# Metabolites in medium conditioned by activated mouse CD8+ T cells and in cell-free medium over 48 hours

CD8+ T cells from the spleens and lymph nodes of OT-I mice were activated with plate-bound anti-CD3 and soluble anti-CD28. OT-I mice carry a transgenic T cell receptor for an ovalbumin peptide, but here the cells were stimulated through CD3 and CD28 without antigen. Medium was collected after 10, 30 and 48 hours of culture, alongside medium incubated for the same times without cells, and polar metabolites were measured by targeted HILIC mass spectrometry. Comparing conditioned medium with cell-free medium at the same time point shows what the cells take up or release.

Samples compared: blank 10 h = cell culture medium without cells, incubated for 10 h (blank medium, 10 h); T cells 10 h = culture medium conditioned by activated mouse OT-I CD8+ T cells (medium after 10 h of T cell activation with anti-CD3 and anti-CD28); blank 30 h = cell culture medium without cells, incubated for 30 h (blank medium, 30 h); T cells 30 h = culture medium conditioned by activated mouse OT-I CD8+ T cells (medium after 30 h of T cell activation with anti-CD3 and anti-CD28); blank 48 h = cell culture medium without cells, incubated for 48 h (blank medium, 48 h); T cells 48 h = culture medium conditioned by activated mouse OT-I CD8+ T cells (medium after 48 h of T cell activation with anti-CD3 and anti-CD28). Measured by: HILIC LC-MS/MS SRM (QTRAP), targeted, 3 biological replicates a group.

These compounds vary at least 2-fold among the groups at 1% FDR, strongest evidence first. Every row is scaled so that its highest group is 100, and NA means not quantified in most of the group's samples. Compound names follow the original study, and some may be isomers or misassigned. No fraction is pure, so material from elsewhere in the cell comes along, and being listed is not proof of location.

• Hypoxanthine [blank 10 h = 92, T cells 10 h = 100, blank 30 h = 88, T cells 30 h = 5, blank 48 h = 95, T cells 48 h = 1]
• Methylnicotinamide [blank 10 h = 92, T cells 10 h = 91, blank 30 h = 99, T cells 30 h = 6, blank 48 h = 100, T cells 48 h = <1]
• 5'-Methylthioadenosine [blank 10 h = 3, T cells 10 h = 8, blank 30 h = 5, T cells 30 h = 49, blank 48 h = 6, T cells 48 h = 100]
• Uridine [blank 10 h = 93, T cells 10 h = 67, blank 30 h = 97, T cells 30 h = 9, blank 48 h = 100, T cells 48 h = 7]
• Cytidine [blank 10 h = 72, T cells 10 h = 100, blank 30 h = 77, T cells 30 h = 10, blank 48 h = 73, T cells 48 h = 7]
• Pyruvic acid [blank 10 h = 15, T cells 10 h = 72, blank 30 h = 14, T cells 30 h = 100, blank 48 h = 15, T cells 48 h = 97]
• Acadesine [blank 10 h = 6, T cells 10 h = 3, blank 30 h = 7, T cells 30 h = 15, blank 48 h = 6, T cells 48 h = 100]
• Lysine [blank 10 h = 96, T cells 10 h = 96, blank 30 h = 94, T cells 30 h = 75, blank 48 h = 100, T cells 48 h = 15]
• Cytosine [blank 10 h = 14, T cells 10 h = 17, blank 30 h = 11, T cells 30 h = 35, blank 48 h = 14, T cells 48 h = 100]
• Cholesterol sulfate [blank 10 h = 38, T cells 10 h = 100, blank 30 h = 12, T cells 30 h = 24, blank 48 h = 8, T cells 48 h = 10]
• Deoxyuridine [blank 10 h = 12, T cells 10 h = 10, blank 30 h = 8, T cells 30 h = 32, blank 48 h = 10, T cells 48 h = 100]
• 1-Methyladenosine [blank 10 h = 15, T cells 10 h = 22, blank 30 h = 14, T cells 30 h = 34, blank 48 h = 9, T cells 48 h = 100]
• Adenosine [blank 10 h = 8, T cells 10 h = 19, blank 30 h = 5, T cells 30 h = 47, blank 48 h = 8, T cells 48 h = 100]
• 2-Oxohexanoic acid [blank 10 h = 15, T cells 10 h = 12, blank 30 h = 9, T cells 30 h = 62, blank 48 h = 20, T cells 48 h = 100]
• Taurine [blank 10 h = 83, T cells 10 h = 98, blank 30 h = 93, T cells 30 h = 50, blank 48 h = 100, T cells 48 h = 27]
• Purine [blank 10 h = 94, T cells 10 h = 98, blank 30 h = 100, T cells 30 h = 81, blank 48 h = 97, T cells 48 h = 29]
• Methionine sulfoxide [blank 10 h = 65, T cells 10 h = 33, blank 30 h = 77, T cells 30 h = 47, blank 48 h = 100, T cells 48 h = 37]
• 7-Methylguanosine [blank 10 h = 28, T cells 10 h = 29, blank 30 h = 28, T cells 30 h = 44, blank 48 h = 27, T cells 48 h = 100]
• Tryptophan [blank 10 h = 91, T cells 10 h = 86, blank 30 h = 100, T cells 30 h = 74, blank 48 h = 93, T cells 48 h = 33]
• Ornithine [blank 10 h = 36, T cells 10 h = 43, blank 30 h = 60, T cells 30 h = 56, blank 48 h = 82, T cells 48 h = 100]
• Methionine [blank 10 h = 92, T cells 10 h = 100, blank 30 h = 94, T cells 30 h = 75, blank 48 h = 97, T cells 48 h = 39]
• Phenylalanine [blank 10 h = 95, T cells 10 h = 98, blank 30 h = 96, T cells 30 h = 83, blank 48 h = 100, T cells 48 h = 42]
• Carbamoyl phosphate [blank 10 h = 40, T cells 10 h = 81, blank 30 h = 37, T cells 30 h = 89, blank 48 h = 30, T cells 48 h = 100]
• N-Acetylalanine [blank 10 h = 28, T cells 10 h = 20, blank 30 h = 26, T cells 30 h = 45, blank 48 h = 25, T cells 48 h = 100]
• Valine [blank 10 h = 87, T cells 10 h = 92, blank 30 h = 89, T cells 30 h = 77, blank 48 h = 100, T cells 48 h = 28]
• Lactic acid [blank 10 h = 44, T cells 10 h = 45, blank 30 h = 46, T cells 30 h = 62, blank 48 h = 47, T cells 48 h = 100]
• Indole [blank 10 h = 91, T cells 10 h = 99, blank 30 h = 100, T cells 30 h = 73, blank 48 h = 93, T cells 48 h = 34]
• Malic acid [blank 10 h = 37, T cells 10 h = 36, blank 30 h = 38, T cells 30 h = 46, blank 48 h = 46, T cells 48 h = 100]
• Deoxyinosine [blank 10 h = 51, T cells 10 h = 100, blank 30 h = 29, T cells 30 h = 46, blank 48 h = 18, T cells 48 h = 35]
• Pyrophosphate [blank 10 h = 40, T cells 10 h = 25, blank 30 h = 82, T cells 30 h = 46, blank 48 h = 100, T cells 48 h = 90]
• Threonine [blank 10 h = 91, T cells 10 h = 93, blank 30 h = 90, T cells 30 h = 79, blank 48 h = 100, T cells 48 h = 48]
• Aconitic acid [blank 10 h = 40, T cells 10 h = 49, blank 30 h = 48, T cells 30 h = 66, blank 48 h = 55, T cells 48 h = 100]
• Cysteine [blank 10 h = 90, T cells 10 h = 79, blank 30 h = 90, T cells 30 h = 73, blank 48 h = 100, T cells 48 h = 40]
• Trehalose 6-phosphate [blank 10 h = 40, T cells 10 h = 34, blank 30 h = 76, T cells 30 h = 42, blank 48 h = 86, T cells 48 h = 100]
• Shikimate 3-phosphate [blank 10 h = 50, T cells 10 h = 35, blank 30 h = 82, T cells 30 h = 56, blank 48 h = 83, T cells 48 h = 100]
• Glyceric acid [blank 10 h = 64, T cells 10 h = 49, blank 30 h = 79, T cells 30 h = 68, blank 48 h = 100, T cells 48 h = 93]
• Thiamine [blank 10 h = 77, T cells 10 h = 100, blank 30 h = 60, T cells 30 h = 80, blank 48 h = 49, T cells 48 h = 98]
• 4-Aminobenzoic acid [blank 10 h = 65, T cells 10 h = 100, blank 30 h = 41, T cells 30 h = 53, blank 48 h = 34, T cells 48 h = 29]
• Argininosuccinic acid [blank 10 h = 41, T cells 10 h = 45, blank 30 h = 44, T cells 30 h = 59, blank 48 h = 57, T cells 48 h = 100]
• Adenine [blank 10 h = 100, T cells 10 h = 90, blank 30 h = 99, T cells 30 h = 76, blank 48 h = 89, T cells 48 h = 36]
• dGDP [blank 10 h = 79, T cells 10 h = 50, blank 30 h = 98, T cells 30 h = 90, blank 48 h = 100, T cells 48 h = 99]
• Anthranilic acid [blank 10 h = 65, T cells 10 h = 100, blank 30 h = 43, T cells 30 h = 53, blank 48 h = 35, T cells 48 h = 35]
• S-Methylcysteine [blank 10 h = 96, T cells 10 h = 100, blank 30 h = 99, T cells 30 h = 81, blank 48 h = 94, T cells 48 h = 47]
• Tyrosine [blank 10 h = 92, T cells 10 h = 94, blank 30 h = 100, T cells 30 h = 80, blank 48 h = 87, T cells 48 h = 39]
• NMN [blank 10 h = 33, T cells 10 h = 59, blank 30 h = 62, T cells 30 h = 52, blank 48 h = 100, T cells 48 h = 52]
• GTP [blank 10 h = 76, T cells 10 h = 48, blank 30 h = 100, T cells 30 h = 65, blank 48 h = 97, T cells 48 h = 92]
• Guanosine [blank 10 h = 67, T cells 10 h = 100, blank 30 h = 64, T cells 30 h = 67, blank 48 h = 59, T cells 48 h = 44]
• Fructose 1,6-bisphosphate [blank 10 h = 64, T cells 10 h = 46, blank 30 h = 65, T cells 30 h = 72, blank 48 h = 65, T cells 48 h = 100]

By 30 hours hypoxanthine, uridine and cytidine have nearly disappeared from conditioned medium, and by 48 hours lysine, valine, tryptophan and methionine are also much lower, consistent with uptake by rapidly growing cells. 5'-methylthioadenosine, adenosine, deoxyuridine and pyruvate build up instead; 5'-methylthioadenosine is a by-product of polyamine synthesis. Each time point has its own cell-free control, so changes that happen in medium without cells are separated from those caused by the T cells.